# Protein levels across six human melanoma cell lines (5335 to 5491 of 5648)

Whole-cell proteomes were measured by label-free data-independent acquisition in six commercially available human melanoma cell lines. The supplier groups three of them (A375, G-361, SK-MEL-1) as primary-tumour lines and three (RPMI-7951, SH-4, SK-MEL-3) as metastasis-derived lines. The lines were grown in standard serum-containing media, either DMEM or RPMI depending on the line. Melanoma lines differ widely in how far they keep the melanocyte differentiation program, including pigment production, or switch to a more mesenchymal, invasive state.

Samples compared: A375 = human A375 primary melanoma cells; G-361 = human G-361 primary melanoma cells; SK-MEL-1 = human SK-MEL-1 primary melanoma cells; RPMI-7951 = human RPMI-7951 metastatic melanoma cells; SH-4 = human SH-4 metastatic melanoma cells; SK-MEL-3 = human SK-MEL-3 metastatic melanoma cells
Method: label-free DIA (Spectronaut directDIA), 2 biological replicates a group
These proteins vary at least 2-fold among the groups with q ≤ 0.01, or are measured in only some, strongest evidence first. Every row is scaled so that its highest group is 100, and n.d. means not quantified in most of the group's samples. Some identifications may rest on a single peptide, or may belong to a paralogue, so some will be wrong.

DNAJC2 DnaJ homolog subfamily C member 2	A375 = 91, G-361 = 87, SK-MEL-1 = 45, RPMI-7951 = 73, SH-4 = 100, SK-MEL-3 = 65
IRF2 Interferon regulatory factor 2	A375 = 100, G-361 = 49, SK-MEL-1 = 70, RPMI-7951 = 61, SH-4 = 55, SK-MEL-3 = 33
NAT1 Arylamine N-acetyltransferase 1	A375 = 58, G-361 = 58, SK-MEL-1 = 70, RPMI-7951 = 49, SH-4 = 68, SK-MEL-3 = 100
UBQLN4 Ubiquilin-4	A375 = 54, G-361 = 35, SK-MEL-1 = 43, RPMI-7951 = 100, SH-4 = 77, SK-MEL-3 = 62
TMEM30A Cell cycle control protein 50A	A375 = 53, G-361 = 52, SK-MEL-1 = 100, RPMI-7951 = 51, SH-4 = 61, SK-MEL-3 = 43
NDUFA9 NADH dehydrogenase [ubiquinone] 1 alpha subcomplex subunit 9, mitochondrial	A375 = 50, G-361 = 51, SK-MEL-1 = 100, RPMI-7951 = 44, SH-4 = 54, SK-MEL-3 = 62
BCOR BCL-6 corepressor	A375 = 98, G-361 = 40, SK-MEL-1 = 55, RPMI-7951 = 100, SH-4 = 78, SK-MEL-3 = 44
ARL1 ADP-ribosylation factor-like protein 1	A375 = 44, G-361 = 100, SK-MEL-1 = 54, RPMI-7951 = 55, SH-4 = 52, SK-MEL-3 = 90
AKT1 RAC-alpha serine/threonine-protein kinase	A375 = 57, G-361 = 74, SK-MEL-1 = 42, RPMI-7951 = 43, SH-4 = 73, SK-MEL-3 = 100
CCDC47 PAT complex subunit CCDC47	A375 = 38, G-361 = 61, SK-MEL-1 = 86, RPMI-7951 = 85, SH-4 = 60, SK-MEL-3 = 100
ZDHHC20 Palmitoyltransferase ZDHHC20	A375 = 43, G-361 = 55, SK-MEL-1 = 80, RPMI-7951 = 47, SH-4 = 87, SK-MEL-3 = 100
SMAP Small acidic protein	A375 = 44, G-361 = 90, SK-MEL-1 = 100, RPMI-7951 = 43, SH-4 = 54, SK-MEL-3 = 62
MARF1 Meiosis regulator and mRNA stability factor 1	A375 = 100, G-361 = 76, SK-MEL-1 = 74, RPMI-7951 = 47, SH-4 = 80, SK-MEL-3 = 59
GPHN Gephyrin	A375 = 68, G-361 = 46, SK-MEL-1 = 100, RPMI-7951 = 65, SH-4 = 100, SK-MEL-3 = 45
ARV1 Protein ARV1	A375 = 34, G-361 = 55, SK-MEL-1 = 43, RPMI-7951 = 52, SH-4 = 100, SK-MEL-3 = 96
SLC25A46 Mitochondrial outer membrane protein SLC25A46	A375 = 76, G-361 = 100, SK-MEL-1 = 79, RPMI-7951 = 40, SH-4 = 96, SK-MEL-3 = 100
CISD3 CDGSH iron-sulfur domain-containing protein 3, mitochondrial	A375 = 78, G-361 = 100, SK-MEL-1 = 54, RPMI-7951 = 38, SH-4 = 40, SK-MEL-3 = 86
CDC7 Cell division cycle 7-related protein kinase	A375 = 37, G-361 = 42, SK-MEL-1 = 40, RPMI-7951 = 44, SH-4 = 100, SK-MEL-3 = 75
MIER2 Mesoderm induction early response protein 2	A375 = 100, G-361 = 73, SK-MEL-1 = 64, RPMI-7951 = 43, SH-4 = 79, SK-MEL-3 = 57
ACSBG1 Long-chain-fatty-acid--CoA ligase ACSBG1	A375 = 89, G-361 = 100, SK-MEL-1 = 59, RPMI-7951 = 46, SH-4 = 53, SK-MEL-3 = 62
WDR89 WD repeat-containing protein 89	A375 = 100, G-361 = 40, SK-MEL-1 = 55, RPMI-7951 = 88, SH-4 = 45, SK-MEL-3 = 72
RABL2A/RABL2B Rab-like protein 2A	A375 = 71, G-361 = 100, SK-MEL-1 = 37, RPMI-7951 = 66, SH-4 = 40, SK-MEL-3 = 45
MKRN1 E3 ubiquitin-protein ligase makorin-1	A375 = 82, G-361 = 71, SK-MEL-1 = 74, RPMI-7951 = 49, SH-4 = 100, SK-MEL-3 = 67
ERCC6 Chimeric ERCC6-PGBD3 protein	A375 = 62, G-361 = 37, SK-MEL-1 = 53, RPMI-7951 = 100, SH-4 = 73, SK-MEL-3 = 60
NDUFAF3 NADH dehydrogenase [ubiquinone] 1 alpha subcomplex assembly factor 3	A375 = 65, G-361 = 100, SK-MEL-1 = 80, RPMI-7951 = 49, SH-4 = 74, SK-MEL-3 = 80
C8orf82 UPF0598 protein C8orf82	A375 = 43, G-361 = 41, SK-MEL-1 = 51, RPMI-7951 = 49, SH-4 = 100, SK-MEL-3 = 58
ARHGAP31 Rho GTPase-activating protein 31	A375 = 55, G-361 = 100, SK-MEL-1 = 76, RPMI-7951 = 46, SH-4 = 40, SK-MEL-3 = 39
UBR2 E3 ubiquitin-protein ligase UBR2	A375 = 65, G-361 = 84, SK-MEL-1 = 56, RPMI-7951 = 89, SH-4 = 100, SK-MEL-3 = 43
ZBTB43 Zinc finger and BTB domain-containing protein 43	A375 = 100, G-361 = 71, SK-MEL-1 = 43, RPMI-7951 = 81, SH-4 = 91, SK-MEL-3 = 74
ERGIC2 Endoplasmic reticulum-Golgi intermediate compartment protein 2	A375 = 67, G-361 = 94, SK-MEL-1 = 46, RPMI-7951 = 97, SH-4 = 78, SK-MEL-3 = 100
WBP4 WW domain-binding protein 4	A375 = 94, G-361 = 49, SK-MEL-1 = 100, RPMI-7951 = 91, SH-4 = 61, SK-MEL-3 = 65
MED6 Mediator of RNA polymerase II transcription subunit 6	A375 = 100, G-361 = 60, SK-MEL-1 = 53, RPMI-7951 = 60, SH-4 = 49, SK-MEL-3 = 55
VDAC2 Non-selective voltage-gated ion channel VDAC2	A375 = 39, G-361 = 53, SK-MEL-1 = 100, RPMI-7951 = 64, SH-4 = 74, SK-MEL-3 = 40
SERPINF1 Pigment epithelium-derived factor	A375 = n.d., G-361 = n.d., SK-MEL-1 = 90, RPMI-7951 = 39, SH-4 = 100, SK-MEL-3 = n.d.
PDE4D 3',5'-cyclic-AMP phosphodiesterase 4D	A375 = 100, G-361 = 47, SK-MEL-1 = 43, RPMI-7951 = 54, SH-4 = 61, SK-MEL-3 = 46
DNAJC17 DnaJ homolog subfamily C member 17	A375 = 100, G-361 = 82, SK-MEL-1 = 39, RPMI-7951 = 61, SH-4 = 38, SK-MEL-3 = 55
TMEM94 Transmembrane protein 94	A375 = 61, G-361 = 50, SK-MEL-1 = 95, RPMI-7951 = 43, SH-4 = 87, SK-MEL-3 = 100
OFD1 Centriole and centriolar satellite protein OFD1	A375 = 54, G-361 = 40, SK-MEL-1 = 72, RPMI-7951 = 42, SH-4 = 60, SK-MEL-3 = 100
ILVBL 2-hydroxyacyl-CoA lyase 2	A375 = 40, G-361 = 100, SK-MEL-1 = 47, RPMI-7951 = 53, SH-4 = 69, SK-MEL-3 = 63
ASH2L Set1/Ash2 histone methyltransferase complex subunit ASH2	A375 = 38, G-361 = 47, SK-MEL-1 = 67, RPMI-7951 = 69, SH-4 = 71, SK-MEL-3 = 100
TBC1D8B TBC1 domain family member 8B	A375 = 40, G-361 = 52, SK-MEL-1 = 33, RPMI-7951 = 39, SH-4 = 39, SK-MEL-3 = 100
MAP2K7 Dual specificity mitogen-activated protein kinase kinase 7	A375 = 100, G-361 = 73, SK-MEL-1 = 66, RPMI-7951 = 47, SH-4 = 82, SK-MEL-3 = 44
KDM3A Lysine-specific demethylase 3A	A375 = 47, G-361 = 56, SK-MEL-1 = 52, RPMI-7951 = 62, SH-4 = 100, SK-MEL-3 = 79
WDR59 GATOR2 complex protein WDR59	A375 = 100, G-361 = 92, SK-MEL-1 = 94, RPMI-7951 = 76, SH-4 = 43, SK-MEL-3 = 80
TAMM41 Phosphatidate cytidylyltransferase, mitochondrial	A375 = 80, G-361 = 100, SK-MEL-1 = 70, RPMI-7951 = 75, SH-4 = 76, SK-MEL-3 = 46
SLC27A4 Long-chain fatty acid transport protein 4	A375 = 47, G-361 = 100, SK-MEL-1 = 39, RPMI-7951 = 59, SH-4 = 87, SK-MEL-3 = 76
SIRT6 NAD-dependent protein deacylase sirtuin-6	A375 = 100, G-361 = 85, SK-MEL-1 = 56, RPMI-7951 = 82, SH-4 = 60, SK-MEL-3 = 47
EMG1 Ribosomal RNA small subunit methyltransferase NEP1	A375 = 100, G-361 = 66, SK-MEL-1 = 93, RPMI-7951 = 50, SH-4 = 67, SK-MEL-3 = 95
TIMM21 Mitochondrial import inner membrane translocase subunit Tim21	A375 = 37, G-361 = 100, SK-MEL-1 = 96, RPMI-7951 = 67, SH-4 = 96, SK-MEL-3 = 59
DNER Delta and Notch-like epidermal growth factor-related receptor	A375 = n.d., G-361 = 100, SK-MEL-1 = n.d., RPMI-7951 = 37, SH-4 = n.d., SK-MEL-3 = 50
RAB12 Ras-related protein Rab-12	A375 = 49, G-361 = 75, SK-MEL-1 = 97, RPMI-7951 = 100, SH-4 = 63, SK-MEL-3 = 79
TIA1 Cytotoxic granule associated RNA binding protein TIA1	A375 = 48, G-361 = 49, SK-MEL-1 = 49, RPMI-7951 = 100, SH-4 = 95, SK-MEL-3 = 62
ARMT1 Damage-control phosphatase ARMT1	A375 = 78, G-361 = 71, SK-MEL-1 = 100, RPMI-7951 = 62, SH-4 = 50, SK-MEL-3 = 76
SEC22B Vesicle-trafficking protein SEC22b	A375 = 43, G-361 = 67, SK-MEL-1 = 49, RPMI-7951 = 100, SH-4 = 63, SK-MEL-3 = 97
HERPUD1 Homocysteine-responsive endoplasmic reticulum-resident ubiquitin-like domain member 1 protein	A375 = 34, G-361 = 100, SK-MEL-1 = 71, RPMI-7951 = 71, SH-4 = 55, SK-MEL-3 = 41
SNX12 Sorting nexin-12	A375 = 45, G-361 = 66, SK-MEL-1 = 62, RPMI-7951 = 54, SH-4 = 100, SK-MEL-3 = 74
TAF8 Transcription initiation factor TFIID subunit 8	A375 = 100, G-361 = 65, SK-MEL-1 = 73, RPMI-7951 = 98, SH-4 = 74, SK-MEL-3 = 48
PSMB11 Proteasome subunit beta type-11	A375 = 48, G-361 = 100, SK-MEL-1 = 54, RPMI-7951 = 79, SH-4 = 60, SK-MEL-3 = 55
TRUB1 Pseudouridylate synthase TRUB1	A375 = 100, G-361 = 97, SK-MEL-1 = 94, RPMI-7951 = 40, SH-4 = 85, SK-MEL-3 = 68
AGPAT3 1-acyl-sn-glycerol-3-phosphate acyltransferase gamma	A375 = 33, G-361 = 48, SK-MEL-1 = 78, RPMI-7951 = 71, SH-4 = 85, SK-MEL-3 = 100
ZNF629 Zinc finger protein 629	A375 = 78, G-361 = 39, SK-MEL-1 = 40, RPMI-7951 = 92, SH-4 = 46, SK-MEL-3 = 100
FKBP8 Peptidyl-prolyl cis-trans isomerase FKBP8	A375 = 85, G-361 = 100, SK-MEL-1 = 70, RPMI-7951 = 89, SH-4 = 72, SK-MEL-3 = 46
ARIH2 E3 ubiquitin-protein ligase ARIH2	A375 = 97, G-361 = 100, SK-MEL-1 = 56, RPMI-7951 = 60, SH-4 = 43, SK-MEL-3 = 94
HSP90AA4P Putative heat shock protein HSP 90-alpha A4	A375 = 64, G-361 = 67, SK-MEL-1 = 82, RPMI-7951 = 51, SH-4 = 100, SK-MEL-3 = 45
MTRES1 Mitochondrial transcription rescue factor 1	A375 = 84, G-361 = 100, SK-MEL-1 = 43, RPMI-7951 = 84, SH-4 = 47, SK-MEL-3 = 87
FGFR1OP2 FGFR1 oncogene partner 2	A375 = 100, G-361 = 54, SK-MEL-1 = 91, RPMI-7951 = 91, SH-4 = 42, SK-MEL-3 = 49
C2CD2L Phospholipid transfer protein C2CD2L	A375 = 68, G-361 = 41, SK-MEL-1 = 90, RPMI-7951 = 51, SH-4 = 79, SK-MEL-3 = 100
SPIN1 Spindlin-1	A375 = 43, G-361 = 100, SK-MEL-1 = 41, RPMI-7951 = 71, SH-4 = 43, SK-MEL-3 = 55
TXNDC11 Thioredoxin domain-containing protein 11	A375 = 35, G-361 = 37, SK-MEL-1 = 55, RPMI-7951 = 62, SH-4 = 43, SK-MEL-3 = 100
AASDHPPT L-aminoadipate-semialdehyde dehydrogenase-phosphopantetheinyl transferase	A375 = 92, G-361 = 59, SK-MEL-1 = 80, RPMI-7951 = 42, SH-4 = 76, SK-MEL-3 = 100
HERC2 E3 ubiquitin-protein ligase HERC2	A375 = 100, G-361 = 55, SK-MEL-1 = 50, RPMI-7951 = 47, SH-4 = 61, SK-MEL-3 = 68
MAPK9 Mitogen-activated protein kinase 9	A375 = 59, G-361 = 46, SK-MEL-1 = 100, RPMI-7951 = 38, SH-4 = 62, SK-MEL-3 = 62
AMPH Amphiphysin	A375 = n.d., G-361 = 74, SK-MEL-1 = 40, RPMI-7951 = 56, SH-4 = n.d., SK-MEL-3 = 100
LIN37 Protein lin-37 homolog	A375 = 72, G-361 = 38, SK-MEL-1 = 63, RPMI-7951 = 100, SH-4 = 58, SK-MEL-3 = 64
RSL24D1 Probable ribosome biogenesis protein RLP24	A375 = 97, G-361 = 100, SK-MEL-1 = 64, RPMI-7951 = 64, SH-4 = 49, SK-MEL-3 = 85
PSMG3 Proteasome assembly chaperone 3	A375 = 77, G-361 = 100, SK-MEL-1 = 48, RPMI-7951 = 66, SH-4 = 82, SK-MEL-3 = 86
PUS10 tRNA pseudouridine synthase Pus10	A375 = n.d., G-361 = 50, SK-MEL-1 = 32, RPMI-7951 = 100, SH-4 = 55, SK-MEL-3 = 36
DPY19L4 Probable C-mannosyltransferase DPY19L4	A375 = 40, G-361 = 75, SK-MEL-1 = 37, RPMI-7951 = 99, SH-4 = 78, SK-MEL-3 = 100
METTL14 N(6)-adenosine-methyltransferase non-catalytic subunit METTL14	A375 = 100, G-361 = 49, SK-MEL-1 = 51, RPMI-7951 = 80, SH-4 = 44, SK-MEL-3 = 55
CWC27 Spliceosome-associated protein CWC27 homolog	A375 = 67, G-361 = 61, SK-MEL-1 = 67, RPMI-7951 = 100, SH-4 = 69, SK-MEL-3 = 43
STX11 Syntaxin-11	A375 = 59, G-361 = 76, SK-MEL-1 = 100, RPMI-7951 = 43, SH-4 = 98, SK-MEL-3 = 61
MED13 Mediator of RNA polymerase II transcription subunit 13	A375 = 100, G-361 = 66, SK-MEL-1 = 48, RPMI-7951 = 51, SH-4 = 62, SK-MEL-3 = 56
JAGN1 Protein jagunal homolog 1	A375 = 60, G-361 = 52, SK-MEL-1 = 38, RPMI-7951 = 62, SH-4 = 59, SK-MEL-3 = 100
MLF2 Myeloid leukemia factor 2	A375 = 62, G-361 = 94, SK-MEL-1 = 100, RPMI-7951 = 50, SH-4 = 49, SK-MEL-3 = 93
SLX4IP Protein SLX4IP	A375 = 85, G-361 = 41, SK-MEL-1 = 100, RPMI-7951 = 94, SH-4 = 77, SK-MEL-3 = 46
DHDDS Dehydrodolichyl diphosphate synthase complex subunit DHDDS	A375 = 57, G-361 = 100, SK-MEL-1 = 49, RPMI-7951 = 87, SH-4 = 50, SK-MEL-3 = 46
IPO13 Importin-13	A375 = 87, G-361 = 100, SK-MEL-1 = 53, RPMI-7951 = 52, SH-4 = 47, SK-MEL-3 = 79
STRBP Spermatid perinuclear RNA-binding protein	A375 = 84, G-361 = 68, SK-MEL-1 = 48, RPMI-7951 = 100, SH-4 = 49, SK-MEL-3 = 49
TOE1 Target of EGR1 protein 1	A375 = 100, G-361 = 72, SK-MEL-1 = 48, RPMI-7951 = 85, SH-4 = 70, SK-MEL-3 = 70
ELL RNA polymerase II elongation factor ELL	A375 = 90, G-361 = 82, SK-MEL-1 = 80, RPMI-7951 = 100, SH-4 = 47, SK-MEL-3 = 56
LRRC59 Leucine-rich repeat-containing protein 59	A375 = 38, G-361 = 84, SK-MEL-1 = 75, RPMI-7951 = 76, SH-4 = 60, SK-MEL-3 = 100
GINM1 Glycoprotein integral membrane protein 1	A375 = 40, G-361 = 100, SK-MEL-1 = 67, RPMI-7951 = 55, SH-4 = 70, SK-MEL-3 = 90
GCC2 GRIP and coiled-coil domain-containing protein 2	A375 = 50, G-361 = 100, SK-MEL-1 = 57, RPMI-7951 = 65, SH-4 = 61, SK-MEL-3 = 74
LEPROT Leptin receptor gene-related protein	A375 = 42, G-361 = 41, SK-MEL-1 = 39, RPMI-7951 = 65, SH-4 = 75, SK-MEL-3 = 100
VAMP7 Vesicle-associated membrane protein 7	A375 = 45, G-361 = 43, SK-MEL-1 = 54, RPMI-7951 = 71, SH-4 = 43, SK-MEL-3 = 100
TAF3 Transcription initiation factor TFIID subunit 3	A375 = 100, G-361 = 49, SK-MEL-1 = 72, RPMI-7951 = 98, SH-4 = 54, SK-MEL-3 = 50
LYPLAL1 Lysophospholipase-like protein 1	A375 = 98, G-361 = 52, SK-MEL-1 = 66, RPMI-7951 = 44, SH-4 = 100, SK-MEL-3 = 91
TUT1 Speckle targeted PIP5K1A-regulated poly(A) polymerase	A375 = 100, G-361 = 47, SK-MEL-1 = 59, RPMI-7951 = 76, SH-4 = 36, SK-MEL-3 = 45
COX6B1 Cytochrome c oxidase subunit 6B1	A375 = 59, G-361 = 100, SK-MEL-1 = 58, RPMI-7951 = 43, SH-4 = 46, SK-MEL-3 = 70
RBM23 Probable RNA-binding protein 23	A375 = 80, G-361 = 39, SK-MEL-1 = 71, RPMI-7951 = 86, SH-4 = 62, SK-MEL-3 = 100
HDAC1 Histone deacetylase 1	A375 = 100, G-361 = 89, SK-MEL-1 = 49, RPMI-7951 = 100, SH-4 = 78, SK-MEL-3 = 73
PALS1 Protein PALS1	A375 = 91, G-361 = 59, SK-MEL-1 = 88, RPMI-7951 = 86, SH-4 = 100, SK-MEL-3 = 47
SPNS1 Protein spinster homolog 1	A375 = 51, G-361 = 49, SK-MEL-1 = 76, RPMI-7951 = 41, SH-4 = 62, SK-MEL-3 = 100
MED27 Mediator of RNA polymerase II transcription subunit 27	A375 = 100, G-361 = 83, SK-MEL-1 = 49, RPMI-7951 = 68, SH-4 = 58, SK-MEL-3 = 54
MAU2 MAU2 chromatid cohesion factor homolog	A375 = 87, G-361 = 76, SK-MEL-1 = 94, RPMI-7951 = 100, SH-4 = 74, SK-MEL-3 = 47
RUSF1 RUS family member 1	A375 = 58, G-361 = 36, SK-MEL-1 = 61, RPMI-7951 = 70, SH-4 = 65, SK-MEL-3 = 100
SLC9A8 Sodium/hydrogen exchanger 8	A375 = 61, G-361 = 100, SK-MEL-1 = 54, RPMI-7951 = 44, SH-4 = 93, SK-MEL-3 = 58
SSR4 Translocon-associated protein subunit delta	A375 = 45, G-361 = 81, SK-MEL-1 = 52, RPMI-7951 = 100, SH-4 = 88, SK-MEL-3 = 65
SRFBP1 Serum response factor-binding protein 1	A375 = 46, G-361 = 100, SK-MEL-1 = 51, RPMI-7951 = 55, SH-4 = 80, SK-MEL-3 = 85
ATP5PD ATP synthase peripheral stalk subunit d, mitochondrial	A375 = 55, G-361 = 50, SK-MEL-1 = 100, RPMI-7951 = 53, SH-4 = 55, SK-MEL-3 = 48
PCMTD1 Protein-L-isoaspartate O-methyltransferase domain-containing protein 1	A375 = 58, G-361 = 64, SK-MEL-1 = 39, RPMI-7951 = 100, SH-4 = 55, SK-MEL-3 = 65
HAUS6 HAUS augmin-like complex subunit 6	A375 = 100, G-361 = 47, SK-MEL-1 = 65, RPMI-7951 = 46, SH-4 = 54, SK-MEL-3 = 52
CHD7 Chromodomain-helicase-DNA-binding protein 7	A375 = 34, G-361 = 47, SK-MEL-1 = 75, RPMI-7951 = 51, SH-4 = 100, SK-MEL-3 = 50
SDE2 Splicing regulator SDE2	A375 = 100, G-361 = 66, SK-MEL-1 = 46, RPMI-7951 = 67, SH-4 = 81, SK-MEL-3 = 83
ATP5PB ATP synthase peripheral stalk subunit b, mitochondrial	A375 = 55, G-361 = 48, SK-MEL-1 = 100, RPMI-7951 = 72, SH-4 = 61, SK-MEL-3 = 53
SMAD2 Mothers against decapentaplegic homolog 2	A375 = 60, G-361 = 100, SK-MEL-1 = 72, RPMI-7951 = 48, SH-4 = 89, SK-MEL-3 = 48
PTP4A2 Protein tyrosine phosphatase type IVA 2	A375 = 39, G-361 = 56, SK-MEL-1 = 99, RPMI-7951 = 59, SH-4 = 98, SK-MEL-3 = 100
PIGS GPI-anchor transamidase component PIGS	A375 = 48, G-361 = 45, SK-MEL-1 = 55, RPMI-7951 = 100, SH-4 = 82, SK-MEL-3 = 100
DCAF6 DDB1- and CUL4-associated factor 6	A375 = 100, G-361 = 86, SK-MEL-1 = 39, RPMI-7951 = 58, SH-4 = 43, SK-MEL-3 = 44
SENP5 Sentrin-specific protease 5	A375 = 54, G-361 = 82, SK-MEL-1 = 66, RPMI-7951 = 38, SH-4 = 100, SK-MEL-3 = 60
OXA1L Mitochondrial inner membrane protein OXA1L	A375 = 41, G-361 = 44, SK-MEL-1 = 98, RPMI-7951 = 62, SH-4 = 100, SK-MEL-3 = 62
SENP1 Sentrin-specific protease 1	A375 = 100, G-361 = 54, SK-MEL-1 = 48, RPMI-7951 = 86, SH-4 = 54, SK-MEL-3 = 59
CLOCK Circadian locomoter output cycles protein kaput	A375 = 44, G-361 = 48, SK-MEL-1 = 100, RPMI-7951 = 68, SH-4 = 69, SK-MEL-3 = 37
HOOK3 Protein Hook homolog 3	A375 = 59, G-361 = 84, SK-MEL-1 = 100, RPMI-7951 = 54, SH-4 = 66, SK-MEL-3 = 38
TOR1AIP1 Torsin-1A-interacting protein 1	A375 = 69, G-361 = 67, SK-MEL-1 = 36, RPMI-7951 = 82, SH-4 = 100, SK-MEL-3 = 37
SLC25A44 Solute carrier family 25 member 44	A375 = 59, G-361 = 57, SK-MEL-1 = 43, RPMI-7951 = 38, SH-4 = 100, SK-MEL-3 = 100
RPN2 Dolichyl-diphosphooligosaccharide--protein glycosyltransferase subunit 2	A375 = 34, G-361 = 50, SK-MEL-1 = 53, RPMI-7951 = 100, SH-4 = 55, SK-MEL-3 = 95
WDTC1 WD and tetratricopeptide repeats protein 1	A375 = 90, G-361 = 55, SK-MEL-1 = 100, RPMI-7951 = 47, SH-4 = 41, SK-MEL-3 = 72
SLC25A11 Mitochondrial 2-oxoglutarate/malate carrier protein	A375 = 59, G-361 = 37, SK-MEL-1 = 56, RPMI-7951 = 42, SH-4 = 46, SK-MEL-3 = 100
ZNF654 Zinc finger protein 654	A375 = 45, G-361 = 41, SK-MEL-1 = 60, RPMI-7951 = 77, SH-4 = 100, SK-MEL-3 = 59
TRABD TraB domain-containing protein	A375 = 55, G-361 = 100, SK-MEL-1 = 71, RPMI-7951 = 49, SH-4 = 43, SK-MEL-3 = 52
DHX32 Putative pre-mRNA-splicing factor ATP-dependent RNA helicase DHX32	A375 = 46, G-361 = 50, SK-MEL-1 = 100, RPMI-7951 = 43, SH-4 = 82, SK-MEL-3 = 47
MTDH Protein LYRIC	A375 = 42, G-361 = 54, SK-MEL-1 = 66, RPMI-7951 = 73, SH-4 = 100, SK-MEL-3 = 82
PARP2 Poly [ADP-ribose] polymerase 2	A375 = 69, G-361 = 55, SK-MEL-1 = 66, RPMI-7951 = 100, SH-4 = 61, SK-MEL-3 = 44
NGEF Ephexin-1	A375 = 41, G-361 = 72, SK-MEL-1 = 38, RPMI-7951 = 100, SH-4 = n.d., SK-MEL-3 = 67
MCFD2 Multiple coagulation factor deficiency protein 2	A375 = 56, G-361 = 100, SK-MEL-1 = 47, RPMI-7951 = 75, SH-4 = 57, SK-MEL-3 = 80
MBLAC1 Metallo-beta-lactamase domain-containing protein 1	A375 = 46, G-361 = 61, SK-MEL-1 = 61, RPMI-7951 = 44, SH-4 = 100, SK-MEL-3 = 80
UBAP2L Ubiquitin-associated protein 2-like	A375 = 75, G-361 = 78, SK-MEL-1 = 63, RPMI-7951 = 59, SH-4 = 100, SK-MEL-3 = 49
BCAP31 B-cell receptor-associated protein 31	A375 = 40, G-361 = 66, SK-MEL-1 = 100, RPMI-7951 = 46, SH-4 = 63, SK-MEL-3 = 98
TAF6L TAF6-like RNA polymerase II p300/CBP-associated factor-associated factor 65 kDa subunit 6L	A375 = 100, G-361 = 54, SK-MEL-1 = 49, RPMI-7951 = 56, SH-4 = 66, SK-MEL-3 = 87
CETN3 Centrin-3	A375 = 100, G-361 = 65, SK-MEL-1 = 95, RPMI-7951 = 44, SH-4 = 57, SK-MEL-3 = 68
PEX10 Peroxisome biogenesis factor 10	A375 = 100, G-361 = 46, SK-MEL-1 = 97, RPMI-7951 = 51, SH-4 = 48, SK-MEL-3 = 47
RAB10 Ras-related protein Rab-10	A375 = 44, G-361 = 63, SK-MEL-1 = 41, RPMI-7951 = 100, SH-4 = 71, SK-MEL-3 = 63
SELENOT Thioredoxin reductase-like selenoprotein T	A375 = 37, G-361 = 77, SK-MEL-1 = 60, RPMI-7951 = 92, SH-4 = 100, SK-MEL-3 = 93
TAB2 TGF-beta-activated kinase 1 and MAP3K7-binding protein 2	A375 = 76, G-361 = 41, SK-MEL-1 = 60, RPMI-7951 = 87, SH-4 = 39, SK-MEL-3 = 100
DDOST Dolichyl-diphosphooligosaccharide--protein glycosyltransferase 48 kDa subunit	A375 = 36, G-361 = 57, SK-MEL-1 = 54, RPMI-7951 = 98, SH-4 = 60, SK-MEL-3 = 100
TOP3A DNA topoisomerase 3-alpha	A375 = 75, G-361 = 45, SK-MEL-1 = 80, RPMI-7951 = 77, SH-4 = 100, SK-MEL-3 = 83
IFT56 Intraflagellar transport protein 56	A375 = 100, G-361 = 44, SK-MEL-1 = 49, RPMI-7951 = 65, SH-4 = 49, SK-MEL-3 = 60
MED11 Mediator of RNA polymerase II transcription subunit 11	A375 = 100, G-361 = 54, SK-MEL-1 = 49, RPMI-7951 = 84, SH-4 = 59, SK-MEL-3 = 44
DAXX Death domain-associated protein 6	A375 = 86, G-361 = 50, SK-MEL-1 = 70, RPMI-7951 = 100, SH-4 = 61, SK-MEL-3 = 51
TYSND1 Peroxisomal leader peptide-processing protease	A375 = 100, G-361 = 78, SK-MEL-1 = 74, RPMI-7951 = 46, SH-4 = 96, SK-MEL-3 = 51
TAF1A TATA box-binding protein-associated factor RNA polymerase I subunit A	A375 = 100, G-361 = 77, SK-MEL-1 = 42, RPMI-7951 = 60, SH-4 = 41, SK-MEL-3 = 95
HINT3 Adenosine 5'-monophosphoramidase HINT3	A375 = 60, G-361 = 50, SK-MEL-1 = 63, RPMI-7951 = 71, SH-4 = 45, SK-MEL-3 = 100
VKORC1L1 Vitamin K epoxide reductase complex subunit 1-like protein 1	A375 = 37, G-361 = 70, SK-MEL-1 = 43, RPMI-7951 = 77, SH-4 = 97, SK-MEL-3 = 100
PIK3C2A Phosphatidylinositol 4-phosphate 3-kinase C2 domain-containing subunit alpha	A375 = 59, G-361 = 100, SK-MEL-1 = 82, RPMI-7951 = 50, SH-4 = 83, SK-MEL-3 = 62
PGGT1B Geranylgeranyl transferase type-1 subunit beta	A375 = 59, G-361 = 62, SK-MEL-1 = 35, RPMI-7951 = 55, SH-4 = 65, SK-MEL-3 = 100
ST6GAL1 Beta-galactoside alpha-2,6-sialyltransferase 1	A375 = 57, G-361 = 52, SK-MEL-1 = 41, RPMI-7951 = n.d., SH-4 = 100, SK-MEL-3 = 42